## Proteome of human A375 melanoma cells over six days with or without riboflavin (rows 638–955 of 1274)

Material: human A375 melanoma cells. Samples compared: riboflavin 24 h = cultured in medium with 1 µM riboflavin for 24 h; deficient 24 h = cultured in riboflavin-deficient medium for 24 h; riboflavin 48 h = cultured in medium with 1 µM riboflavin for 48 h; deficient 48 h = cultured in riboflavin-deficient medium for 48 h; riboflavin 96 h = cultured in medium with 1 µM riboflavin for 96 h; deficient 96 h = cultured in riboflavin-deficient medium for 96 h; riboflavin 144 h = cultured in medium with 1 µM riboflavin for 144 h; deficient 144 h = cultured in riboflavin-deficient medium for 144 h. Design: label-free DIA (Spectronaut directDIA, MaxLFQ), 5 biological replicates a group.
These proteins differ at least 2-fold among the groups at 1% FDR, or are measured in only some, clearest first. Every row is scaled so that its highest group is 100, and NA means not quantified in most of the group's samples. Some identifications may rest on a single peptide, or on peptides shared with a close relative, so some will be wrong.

gene	protein	riboflavin 24 h	deficient 24 h	riboflavin 48 h	deficient 48 h	riboflavin 96 h	deficient 96 h	riboflavin 144 h	deficient 144 h
ASF1B	Histone chaperone ASF1B	94	84	95	80	82	100	46	30
LENG9	Leukocyte receptor cluster member 9	33	42	53	45	64	48	100	88
FHL2	Four and a half LIM domains protein 2	55	52	10	43	43	86	52	100
SLC2A1	Solute carrier family 2, facilitated glucose transporter member 1	75	75	76	72	81	98	49	100
EEF2K	Eukaryotic elongation factor 2 kinase	80	76	100	98	87	76	93	48
CTHRC1	Collagen triple helix repeat-containing protein 1	55	55	48	61	44	32	100	55
DAG1	Dystroglycan 1	51	56	55	42	100	70	30	34
B4GALNT1	Beta-1,4 N-acetylgalactosaminyltransferase 1	84	88	96	100	69	49	79	41
KRIT1	Krev interaction trapped protein 1	96	95	100	86	91	86	46	45
LHPP	Phospholysine phosphohistidine inorganic pyrophosphate phosphatase	29	41	39	38	NA	NA	100	89
NSD2	Histone-lysine N-methyltransferase NSD2	96	100	83	93	81	65	55	30
GFER	FAD-linked sulfhydryl oxidase ALR	86	94	64	73	72	50	100	32
TRAF1	TNF receptor-associated factor 1	38	42	45	49	45	30	100	78
PATZ1	POZ-, AT hook-, and zinc finger-containing protein 1	98	94	97	86	100	79	68	44
ANO1	Anoctamin-1	92	93	76	67	100	100	47	65
BCKDHA	2-oxoisovalerate dehydrogenase subunit alpha, mitochondrial	51	49	68	67	62	68	84	100
R3HDM4	R3H domain-containing protein 4	41	35	56	55	72	60	100	37
PRKAB2	5'-AMP-activated protein kinase subunit beta-2	39	40	39	46	43	54	69	100
HOXB9	Homeobox protein Hox-B9	36	44	49	48	71	31	100	31
TXNL1	Thioredoxin-like protein 1	95	99	100	90	95	78	71	48
TK2	Thymidine kinase 2, mitochondrial	48	48	48	51	52	60	76	100
EYA4	Protein phosphatase EYA4	50	49	63	74	53	47	100	76
BEND3	BEN domain-containing protein 3	96	94	97	97	100	81	82	48
ATP7A	Copper-transporting ATPase 1	40	51	45	46	50	54	78	100
APOL2	Apolipoprotein L2	71	71	75	70	73	100	40	71
BMP2K	BMP-2-inducible protein kinase	100	94	78	72	77	86	50	58
F11R	Junctional adhesion molecule A	24	NA	NA	35	40	46	61	100
TIMP1	Metalloproteinase inhibitor 1	53	46	34	41	44	56	39	100
ACOT8	Acyl-coenzyme A thioesterase 8	50	51	48	58	51	55	87	100
MCRS1	Microspherule protein 1	99	100	85	89	88	82	55	48
RNF170	E3 ubiquitin-protein ligase RNF170	43	53	45	50	46	61	57	100
PCDH1	Protocadherin-1	56	49	68	63	67	44	100	71
ERMP1	Endoplasmic reticulum metallopeptidase 1	58	63	49	59	54	65	65	100
GGACT	Gamma-glutamylaminecyclotransferase	NA	NA	29	32	41	37	87	100
ARL13B	ADP-ribosylation factor-like protein 13B	99	100	91	87	76	85	65	44
GLUL	Glutamine synthetase	39	39	NA	33	57	41	100	31
GRAMD1B	Protein Aster-B	44	38	32	39	35	57	43	100
SIRT1	NAD-dependent protein deacetylase sirtuin-1	100	99	94	88	90	83	70	50
PRAME	Melanoma antigen preferentially expressed in tumors	100	91	92	84	70	55	59	44
NSD3	Histone-lysine N-methyltransferase NSD3	90	100	90	94	86	69	73	49
PLAUR	Urokinase plasminogen activator surface receptor	55	58	22	38	63	100	36	53
STIM1	Stromal interaction molecule 1	49	49	57	50	60	66	66	100
NSD1	Histone-lysine N-methyltransferase, H3 lysine-36 specific	99	99	96	100	80	55	62	41
BTRC	F-box/WD repeat-containing protein 1A	96	100	100	73	79	64	40	27
ARF1	ADP-ribosylation factor 1	92	89	87	79	84	100	47	49
PCOLCE	Procollagen C-endopeptidase enhancer 1	82	83	83	100	65	42	97	NA
COL12A1	Collagen alpha-1(XII) chain	97	100	93	77	85	52	70	42
BCAP31	B-cell receptor-associated protein 31	55	51	47	48	50	78	55	100
KDM4B	Lysine-specific demethylase 4B	47	45	51	52	47	50	45	100
TFDP3	Transcription factor Dp family member 3	92	100	87	86	87	80	58	46
IL6ST	Interleukin-6 receptor subunit beta	80	83	99	81	100	72	97	36
LAMB2	Laminin subunit beta-2	59	64	73	84	61	44	98	100
FIG4	Polyphosphoinositide phosphatase	44	45	46	55	45	55	70	100
FBXO11	F-box only protein 11	100	93	92	84	82	78	62	50
PDLIM4	PDZ and LIM domain protein 4	63	60	51	64	49	57	85	100
PDSS1	All trans-polyprenyl-diphosphate synthase PDSS1	96	85	100	76	76	70	43	47
CKS2	Cyclin-dependent kinases regulatory subunit 2	99	47	100	65	71	47	22	NA
SLC4A2	Anion exchange protein 2	97	95	92	87	100	90	55	47
ITGB3	Integrin beta-3	44	54	51	83	46	43	100	67
CRAT	Carnitine O-acetyltransferase	49	46	53	54	56	61	100	100
RAP2B	Ras-related protein Rap-2b	55	49	52	47	62	71	59	100
GINS4	DNA replication complex GINS protein SLD5	73	73	100	68	64	55	52	22
GDE1	Glycerophosphodiester phosphodiesterase 1	47	46	45	50	47	69	55	100
CCDC86	Coiled-coil domain-containing protein 86	100	92	80	73	89	82	67	43
KCTD1	BTB/POZ domain-containing protein KCTD1	78	71	80	61	100	67	51	32
TXNL4B	Thioredoxin-like protein 4B	58	67	63	57	80	100	40	41
ALAS1	5-aminolevulinate synthase, non-specific, mitochondrial	100	84	98	63	99	85	47	50
KLF16	Krueppel-like factor 16	100	97	84	85	82	76	45	39
IDH1	Isocitrate dehydrogenase [NADP] cytoplasmic	49	40	73	71	72	87	100	97
USP1	Ubiquitin carboxyl-terminal hydrolase 1	98	100	82	73	70	57	35	35
DHRS2	Dehydrogenase/reductase SDR family member 2, mitochondrial	41	41	46	42	100	92	87	81
H3-7	Histone H3-7	67	58	51	49	54	89	45	100
STARD4	StAR-related lipid transfer protein 4	NA	NA	49	68	NA	NA	100	22
NME4	Nucleoside diphosphate kinase, mitochondrial	67	70	100	69	81	66	66	42
ASPM	Abnormal spindle-like microcephaly-associated protein	86	100	73	70	68	54	37	NA
PPIC	Peptidyl-prolyl cis-trans isomerase C	53	57	51	59	51	49	73	100
DAP	Death-associated protein 1	49	40	41	27	58	78	72	100
C11orf54	Ester hydrolase C11orf54	47	42	49	48	49	62	85	100
SLC12A6	Solute carrier family 12 member 6	46	44	54	53	58	61	82	100
TROAP	Tastin	72	77	55	47	57	100	36	NA
FOXO1	Forkhead box protein O1	32	NA	NA	43	NA	41	83	100
GTPBP2	GTP-binding protein 2	55	55	67	74	73	44	100	54
MAGEA6	Melanoma-associated antigen 6	100	85	89	86	63	58	40	42
WDR76	WD repeat-containing protein 76	85	100	94	87	69	83	45	NA
GSN	Gelsolin	55	50	50	57	50	53	100	90
IL24	Interleukin-24	NA	NA	NA	NA	NA	NA	24	100
MACROH2A2	Core histone macro-H2A.2	46	46	47	37	51	71	45	100
SCNM1	Sodium channel modifier 1	100	93	89	77	72	60	36	NA
LPXN	Leupaxin	32	38	21	32	33	72	64	100
GEN1	Flap endonuclease GEN homolog 1	98	100	71	65	73	59	45	NA
ENO2	Gamma-enolase	47	54	53	59	44	62	66	100
ENSEMBL:ENSBTAP00000007350	taurus) similar to Complement C4-A precursor	NA	NA	34	30	55	NA	100	34
TIMM10B	Mitochondrial import inner membrane translocase subunit Tim10 B	60	57	61	66	63	35	100	NA
HASPIN	Serine/threonine-protein kinase haspin	84	100	82	78	72	72	44	NA
PSRC1	Proline/serine-rich coiled-coil protein 1	96	100	85	66	67	47	45	NA
OSGIN1	Oxidative stress-induced growth inhibitor 1	NA	NA	NA	NA	NA	100	NA	28
DHCR7	7-dehydrocholesterol reductase	43	45	58	67	63	53	100	47
GLS	Glutaminase kidney isoform, mitochondrial	92	86	72	81	78	100	49	92
PECR	Peroxisomal trans-2-enoyl-CoA reductase	45	NA	NA	NA	NA	61	85	100
MORF4L1	Mortality factor 4-like protein 1	100	95	87	80	73	67	48	43
SSRP1	FACT complex subunit SSRP1	66	65	59	51	63	100	39	70
STRA6	Receptor for retinol uptake STRA6	49	59	61	71	54	45	98	100
ASH1L	Histone-lysine N-methyltransferase ASH1L	93	100	91	78	73	60	70	44
CCDC102A	Coiled-coil domain-containing protein 102A	51	66	67	66	60	30	100	37
TGOLN2	Trans-Golgi network integral membrane protein 2	91	100	66	70	79	79	47	66
FST	Follistatin	100	93	57	89	95	47	99	33
CEP192	Centrosomal protein of 192 kDa	91	100	90	86	80	52	66	37
KBTBD6	Kelch repeat and BTB domain-containing protein 6	84	90	100	86	85	67	54	40
COX7C	Cytochrome c oxidase subunit 7C, mitochondrial	52	53	64	59	63	37	100	50
PARP9	Protein mono-ADP-ribosyltransferase PARP9	65	53	71	66	66	45	100	67
CNN3	Calponin-3	100	86	87	75	84	81	54	35
HLA-DMB	HLA class II histocompatibility antigen, DM beta chain	38	35	52	52	65	47	100	83
KCNN4	Intermediate conductance calcium-activated potassium channel protein 4	56	57	46	54	63	66	45	100
MAP3K6	Mitogen-activated protein kinase kinase kinase 6	82	81	100	76	70	52	47	NA
PROSER2	Proline and serine-rich protein 2	64	56	56	46	61	100	50	83
MACROD1	ADP-ribose glycohydrolase MACROD1	56	65	44	62	51	60	100	91
ARF3	ADP-ribosylation factor 3	81	76	100	76	99	98	43	32
SHROOM4	Protein Shroom4	50	54	52	55	55	47	100	96
GPRIN1	G protein-regulated inducer of neurite outgrowth 1	100	100	87	71	85	84	44	NA
SLC25A4	ADP/ATP translocase 1	55	53	47	59	51	53	73	100
TPGS1	Tubulin polyglutamylase complex subunit 1	76	81	100	72	59	60	55	42
YPEL5	Protein yippee-like 5	56	48	57	64	63	70	80	100
AMIGO2	Amphoterin-induced protein 2	NA	24	NA	NA	40	100	NA	NA
BAIAP2L2	BAR/IMD domain-containing adapter protein 2-like 2	100	99	86	75	96	72	61	37
AKR1B1	Aldo-keto reductase family 1 member B1	48	50	50	59	58	82	65	100
RECQL4	ATP-dependent DNA helicase Q4	93	100	85	90	72	45	49	NA
EPHB1	Ephrin type-B receptor 1	86	96	54	74	87	100	44	44
ACOT13	Acyl-coenzyme A thioesterase 13	44	50	51	59	63	60	73	100
CDK18	Cyclin-dependent kinase 18	NA	34	NA	66	NA	NA	94	100
COL9A3	Collagen alpha-3(IX) chain	49	48	52	55	33	29	100	53
ZMYM1	Zinc finger MYM-type protein 1	100	88	98	76	85	68	66	46
LY6K	Lymphocyte antigen 6K	100	77	63	63	65	91	35	47
TIMM17A	Mitochondrial import inner membrane translocase subunit Tim17-A	100	83	80	71	63	64	26	45
ERRFI1	ERBB receptor feedback inhibitor 1	68	70	43	71	73	82	78	100
ALKBH7	Alpha-ketoglutarate-dependent dioxygenase alkB homolog 7, mitochondrial	85	88	100	75	66	44	40	NA
TLCD1	TLC domain-containing protein 1	32	38	41	44	39	40	68	100
TENM3	Teneurin-3	61	61	67	61	100	68	55	41
APOBEC3C	DNA dC->dU-editing enzyme APOBEC-3C	52	48	41	59	51	68	51	100
CEP76	Centrosomal protein of 76 kDa	84	98	99	100	89	70	62	43
IL1A	Interleukin-1 alpha	NA	NA	NA	NA	NA	NA	29	100
TRPM4	Transient receptor potential cation channel subfamily M member 4	NA	NA	37	NA	51	NA	100	69
LZTS1	Leucine zipper putative tumor suppressor 1	73	92	100	92	82	49	85	34
PTOV1	Prostate tumor-overexpressed gene 1 protein	99	100	87	95	69	54	55	49
SLC20A1	Sodium-dependent phosphate transporter 1	50	45	50	61	53	41	100	72
SLC6A6	Sodium- and chloride-dependent taurine transporter	54	52	69	55	61	100	47	74
TRAF7	E3 ubiquitin-protein ligase TRAF7	100	91	83	85	64	59	53	47
MT-CO2	Cytochrome c oxidase subunit 2	55	59	61	58	61	49	100	66
MMS22L	Protein MMS22-like	100	86	92	81	80	60	55	44
SUPT16H	FACT complex subunit SPT16	61	51	54	46	56	100	40	79
WIPF1	WAS/WASL-interacting protein family member 1	55	50	52	57	66	43	100	48
PCGF6	Polycomb group RING finger protein 6	100	93	96	88	88	72	72	46
FCHSD2	F-BAR and double SH3 domains protein 2	89	100	90	94	76	69	77	43
L1CAM	Neural cell adhesion molecule L1	100	97	72	76	95	83	28	NA
UBE2F	NEDD8-conjugating enzyme UBE2F	69	68	29	73	54	60	100	93
DPP7	Dipeptidyl peptidase 2	68	71	56	77	52	50	100	98
CDC34	Ubiquitin-conjugating enzyme E2 R1	89	100	90	81	86	81	58	48
CD109	CD109 antigen	58	65	71	54	100	56	52	40
ZNF507	Zinc finger protein 507	100	91	78	93	79	61	65	43
NUDT18	8-oxo-dGDP phosphatase NUDT18	28	36	41	35	38	44	64	100
AGRN	Agrin	84	94	74	100	67	50	99	83
FCSK	L-fucose kinase	50	46	52	57	54	47	100	69
SOD3	Extracellular superoxide dismutase [Cu-Zn]	31	35	NA	NA	NA	NA	100	NA
PSMC3IP	Homologous-pairing protein 2 homolog	100	91	85	92	97	92	58	45
ICAM1	Intercellular adhesion molecule 1	50	52	52	60	69	90	95	100
ACTN4	Alpha-actinin-4	51	53	57	64	48	64	74	100
NFIB	Nuclear factor 1 B-type	94	100	90	83	86	77	89	50
KCTD5	BTB/POZ domain-containing protein KCTD5	89	100	68	73	66	98	44	50
COL5A2	Collagen alpha-2(V) chain	54	54	58	65	49	27	100	43
MTFR1	Mitochondrial fission regulator 1	100	96	72	79	82	65	80	48
SIPA1L3	Signal-induced proliferation-associated 1-like protein 3	80	86	88	78	100	79	65	48
CYP27A1	Sterol 26-hydroxylase, mitochondrial	44	47	55	56	50	43	100	83
TMEM63A	Mechanosensitive cation channel TMEM63A	55	54	49	53	61	59	63	100
MAP7D3	MAP7 domain-containing protein 3	100	94	90	78	86	73	67	49
ZNF580	Zinc finger protein 580	60	54	83	76	72	38	100	49
HVCN1	Voltage-gated hydrogen channel 1	48	39	51	44	56	96	44	100
ZNF644	Zinc finger protein 644	100	94	82	85	76	31	36	NA
ETFRF1	Electron transfer flavoprotein regulatory factor 1	29	NA	35	29	NA	39	37	100
CENPN	Centromere protein N	100	93	95	92	76	48	56	NA
CEP78	Centrosomal protein of 78 kDa	100	85	66	83	74	82	48	42
PITPNM1	Membrane-associated phosphatidylinositol transfer protein 1	45	43	43	64	NA	NA	100	58
CYB5R4	Cytochrome b5 reductase 4	90	78	100	85	86	60	79	45
FDFT1	Squalene synthase	73	62	100	93	80	57	88	37
CWC25	Pre-mRNA-splicing factor CWC25 homolog	98	100	90	75	83	84	57	49
RMI2	RecQ-mediated genome instability protein 2	90	74	100	89	92	83	61	34
MRFAP1L2	MORF4 family associated protein 1 like 2	76	80	100	88	91	62	73	35
B3GNT7	UDP-GlcNAc:betaGal beta-1,3-N-acetylglucosaminyltransferase 7	52	61	70	87	47	NA	100	NA
TOM1	Target of Myb1 membrane trafficking protein	43	39	48	56	60	52	100	69
MEGF8	Multiple epidermal growth factor-like domains protein 8	42	40	53	73	39	NA	100	61
CSRP1	Cysteine and glycine-rich protein 1	61	65	28	70	78	88	100	92
CROT	Peroxisomal carnitine O-octanoyltransferase	46	52	51	50	45	72	44	100
SDHC	Succinate dehydrogenase cytochrome b560 subunit, mitochondrial	100	72	99	85	76	26	92	44
ACSL3	Fatty acid CoA ligase Acsl3	50	50	59	61	57	51	100	71
USP22	Ubiquitin carboxyl-terminal hydrolase 22	100	99	93	89	94	77	53	42
TSC22D4	TSC22 domain family protein 4	49	51	55	52	67	63	100	72
ANK2	Ankyrin-2	38	59	50	44	63	58	100	82
ADAM15	Disintegrin and metalloproteinase domain-containing protein 15	100	94	65	61	73	88	48	53
KRT8	Keratin, type II cytoskeletal 8	44	37	42	39	46	58	39	100
BCKDHB	2-oxoisovalerate dehydrogenase subunit beta, mitochondrial	57	57	47	63	58	72	77	100
SMIM26	Small integral membrane protein 26	96	100	87	97	51	46	47	77
TIMP3	Metalloproteinase inhibitor 3	100	94	63	87	57	47	48	65
PRIMPOL	DNA-directed primase/polymerase protein	81	95	100	86	80	76	66	45
ABHD4	(Lyso)-N-acylphosphatidylethanolamine lipase	51	49	NA	42	NA	69	NA	100
MAPDA	N6-Methyl-AMP deaminase	45	44	52	58	66	54	100	86
TEP1	Telomerase protein component 1	59	70	69	82	62	46	100	87
ZBTB7B	Zinc finger and BTB domain-containing protein 7B	38	37	55	49	48	63	60	100
WDR74	WD repeat-containing protein 74	62	70	56	58	52	100	47	72
ETS1	Protein C-ets-1	91	100	76	60	80	98	48	50
PHF21A	PHD finger protein 21A	48	45	63	56	60	48	100	74
CBR4	3-oxoacyl-[acyl-carrier-protein] reductase	47	49	59	47	66	61	100	81
TFPI2	Tissue factor pathway inhibitor 2	74	75	NA	27	NA	77	NA	100
NDE1	Nuclear distribution protein nudE homolog 1	81	80	72	77	77	59	100	50
CENPP	Centromere protein P	92	89	100	86	87	67	66	41
RLIM	E3 ubiquitin-protein ligase RLIM	91	100	81	79	80	70	61	43
CA5B	Carbonic anhydrase 5B, mitochondrial	51	48	61	59	67	42	100	59
MGST3	Glutathione S-transferase 3, mitochondrial	53	47	52	55	53	59	77	100
ZNF724	Zinc finger protein 724	77	100	82	85	84	75	34	NA
TRIP6	Thyroid receptor-interacting protein 6	63	60	49	68	65	82	69	100
SLC3A2	Amino acid transporter heavy chain SLC3A2	52	44	36	30	53	100	37	74
SELENOS	Selenoprotein S	100	92	82	59	86	78	57	48
DNAJB5	DnaJ homolog subfamily B member 5	62	64	52	60	53	100	38	68
SQOR	Sulfide:quinone oxidoreductase, mitochondrial	75	63	70	37	74	NA	100	NA
RPF1	Ribosome production factor 1	56	69	55	55	52	100	39	54
SLC38A1	Sodium-coupled neutral amino acid symporter 1	52	57	72	65	100	87	64	47
PRR11	Proline-rich protein 11	98	100	79	78	73	57	45	NA
DCAF16	DDB1- and CUL4-associated factor 16	76	77	100	79	89	59	84	46
MPV17L2	Mpv17-like protein 2	92	100	66	76	76	71	NA	45
LTBP3	Latent-transforming growth factor beta-binding protein 3	44	46	34	68	37	38	83	100
TSPAN14	Tetraspanin-14	73	75	70	100	72	61	87	47
JMJD7	Bifunctional peptidase and (3S)-lysyl hydroxylase JMJD7	38	44	52	70	46	37	100	78
PRPF40B	Pre-mRNA-processing factor 40 homolog B	48	49	62	67	63	47	100	96
CYB5A	Cytochrome b5	70	86	93	100	91	54	85	40
LRIF1	Ligand-dependent nuclear receptor-interacting factor 1	90	100	83	80	89	91	50	62
DGKQ	Diacylglycerol kinase theta	40	52	56	74	59	33	100	94
TENT4A	Terminal nucleotidyltransferase 4A	97	100	92	85	85	68	61	45
RHBDF1	Inactive rhomboid protein 1	45	47	52	55	42	39	100	94
NDUFA4	Cytochrome c oxidase subunit NDUFA4	59	53	59	56	51	39	100	56
MECP2	Methyl-CpG-binding protein 2	52	49	55	54	68	63	91	100
ITGB5	Integrin beta-5	79	89	86	100	83	78	78	45
TSPAN31	Tetraspanin-31	37	18	14	39	28	29	74	100
PAFAH2	Platelet-activating factor acetylhydrolase 2, cytoplasmic	50	49	46	46	49	64	57	100
BTD	Biotinidase	49	50	56	64	59	49	65	100
HIRIP3	HIRA-interacting protein 3	100	85	87	95	80	71	78	47
HMCN1	Hemicentin-1	NA	NA	48	56	44	NA	100	NA
SMARCD3	SWI/SNF-related matrix-associated actin-dependent regulator of chromatin subfamily D member 3	46	45	51	50	48	52	100	79
RBM23	Probable RNA-binding protein 23	87	100	71	68	68	70	51	42
ANO8	Anoctamin-8	45	41	49	51	57	48	82	100
MSMO1	Methylsterol monooxygenase 1	58	62	97	84	70	49	100	48
B3GNT2	N-acetyllactosaminide beta-1,3-N-acetylglucosaminyltransferase 2	100	88	85	88	75	78	65	39
RAB39B	Ras-related protein Rab-39B	45	44	59	NA	87	80	94	100
TXN	Thioredoxin	55	44	44	43	50	99	64	100
PI4K2B	Phosphatidylinositol 4-kinase type 2-beta	71	77	100	96	89	65	82	41
LEF1	Lymphoid enhancer-binding factor 1	87	100	86	85	80	61	52	41
RUNX3	Runt-related transcription factor 3	100	81	71	54	63	59	46	58
ELK3	ETS domain-containing protein Elk-3	100	89	64	65	75	58	33	NA
PLP1	Myelin proteolipid protein	60	82	71	100	58	36	83	54
E2F6	Transcription factor E2F6	84	100	82	74	68	62	44	NA
GLB1L2	Beta-galactosidase-1-like protein 2	100	92	100	80	86	89	45	40
TOP2B	DNA topoisomerase 2-beta	42	47	42	31	49	78	52	100
ABTB2	Ankyrin repeat and BTB/POZ domain-containing protein 2	45	48	44	59	62	87	72	100
DPCD	Protein DPCD	51	44	54	50	58	60	74	100
TADA2A	Transcriptional adapter 2-alpha	89	100	78	78	70	57	50	35
HOOK2	Protein Hook homolog 2	46	50	68	63	55	50	100	90
TLR3	Toll-like receptor 3	40	34	44	42	46	62	58	100
GALT	Galactose-1-phosphate uridylyltransferase	43	NA	53	65	61	47	100	85
TMEM175	Endosomal/lysosomal proton channel TMEM175	43	60	44	43	54	54	63	100
PINX1	PIN2/TERF1-interacting telomerase inhibitor 1	100	100	89	84	87	71	62	44
BRCA2	Breast cancer type 2 susceptibility protein	90	100	88	80	81	70	44	NA
CDCA7	Cell division cycle-associated protein 7	90	100	83	69	60	44	NA	NA
RPUSD1	RNA pseudouridylate synthase domain-containing protein 1	92	100	78	60	79	68	46	39
SMPD1	Sphingomyelin phosphodiesterase	51	46	56	64	56	48	79	100
MCF2L	Guanine nucleotide exchange factor DBS	25	30	47	61	56	34	100	69
FANCL	E3 ubiquitin-protein ligase FANCL	86	100	73	88	70	49	53	NA
SRR	Serine racemase	58	68	68	71	58	47	100	67
KHDRBS3	KH domain-containing, RNA-binding, signal transduction-associated protein 3	49	47	35	42	51	79	38	100
MAFF	Transcription factor MafF	65	60	52	58	73	100	54	45
KLHL18	Kelch-like protein 18	83	82	89	72	75	100	47	68
CMC1	COX assembly mitochondrial protein homolog	58	55	45	63	63	55	100	68
OGFOD2	2-oxoglutarate and iron-dependent oxygenase domain-containing protein 2	46	34	41	57	48	58	71	100
LOXL3	Lysyl oxidase homolog 3	92	81	62	100	74	48	79	58
PTX3	Pentraxin-related protein PTX3	82	100	69	73	64	96	NA	37
COX19	Cytochrome c oxidase assembly protein COX19	62	63	57	61	73	45	100	42
OTUD5	OTU domain-containing protein 5	86	79	86	80	100	98	53	49
CD320	CD320 antigen	100	60	84	71	90	68	44	30
LAMB1	Laminin subunit beta-1	92	92	93	100	86	69	94	47
POLI	DNA polymerase iota	34	30	63	63	61	NA	100	78
GINS2	DNA replication complex GINS protein PSF2	70	60	100	79	84	63	49	35
H4C1	Histone H4	75	64	58	54	73	100	46	85
TET2	Methylcytosine dioxygenase TET2	90	77	100	83	79	66	55	36
KIRREL1	Kin of IRRE-like protein 1	93	92	96	100	93	78	91	46
HDAC5	Histone deacetylase 5	NA	NA	NA	33	NA	NA	100	80
KAT5	Histone acetyltransferase KAT5	92	100	92	85	82	78	54	46
MAF1	Repressor of RNA polymerase III transcription MAF1 homolog	55	54	87	70	66	48	100	45
GAP43	Neuromodulin	72	67	57	60	47	45	100	96
TMLHE	Trimethyllysine dioxygenase, mitochondrial	49	50	64	59	62	59	83	100
NRBP2	Nuclear receptor-binding protein 2	37	NA	47	NA	NA	NA	100	91
CDCP1	CUB domain-containing protein 1	41	NA	NA	NA	NA	37	100	66
CPEB4	Cytoplasmic polyadenylation element-binding protein 4	57	54	45	47	58	76	45	100
RPAP2	Putative RNA polymerase II subunit B1 CTD phosphatase RPAP2	93	100	96	88	78	66	52	49
HSD17B8	(3R)-3-hydroxyacyl-CoA dehydrogenase	41	54	49	47	57	51	97	100
FBXL20	F-box/LRR-repeat protein 20	54	58	43	59	61	59	98	100
PTCD2	Pentatricopeptide repeat-containing protein 2, mitochondrial	48	63	69	78	67	57	100	99
MAGEA12	Melanoma-associated antigen 12	92	78	100	79	72	67	52	44
NCBP2AS2	Protein NCBP2AS2	64	74	73	78	59	76	49	100
AHNAK2	Protein AHNAK2	50	NA	NA	54	72	63	84	100
LARP6	La-related protein 6	58	38	NA	66	NA	51	100	68
IFIT1	Antiviral innate immune response effector IFIT1	64	61	100	88	76	48	87	48
PHLPP1	PH domain leucine-rich repeat-containing protein phosphatase 1	90	100	92	94	76	49	65	NA
REXO4	RNA exonuclease 4	56	52	50	49	59	77	38	100
CAV1	Caveolin-1	53	56	52	32	65	100	33	72
FABP7	Fatty acid-binding protein, brain	45	53	63	61	51	52	100	52
BORCS6	BLOC-1-related complex subunit 6	57	42	50	52	57	60	82	100
BCAT2	Branched-chain-amino-acid aminotransferase, mitochondrial	54	47	52	51	53	68	76	100
ESS2	Splicing factor ESS-2 homolog	87	100	89	79	83	61	60	42
MFSD3	Major facilitator superfamily domain-containing protein 3	50	45	49	58	NA	NA	88	100
NOL4L	Nucleolar protein 4-like	46	56	50	72	55	42	100	71
HMGA1	High mobility group protein HMG-I/HMG-Y	61	58	50	51	58	78	69	100
KLHDC3	Kelch domain-containing protein 3	82	90	100	97	75	62	64	43
GALE	UDP-glucose 4-epimerase	60	48	57	65	52	54	88	100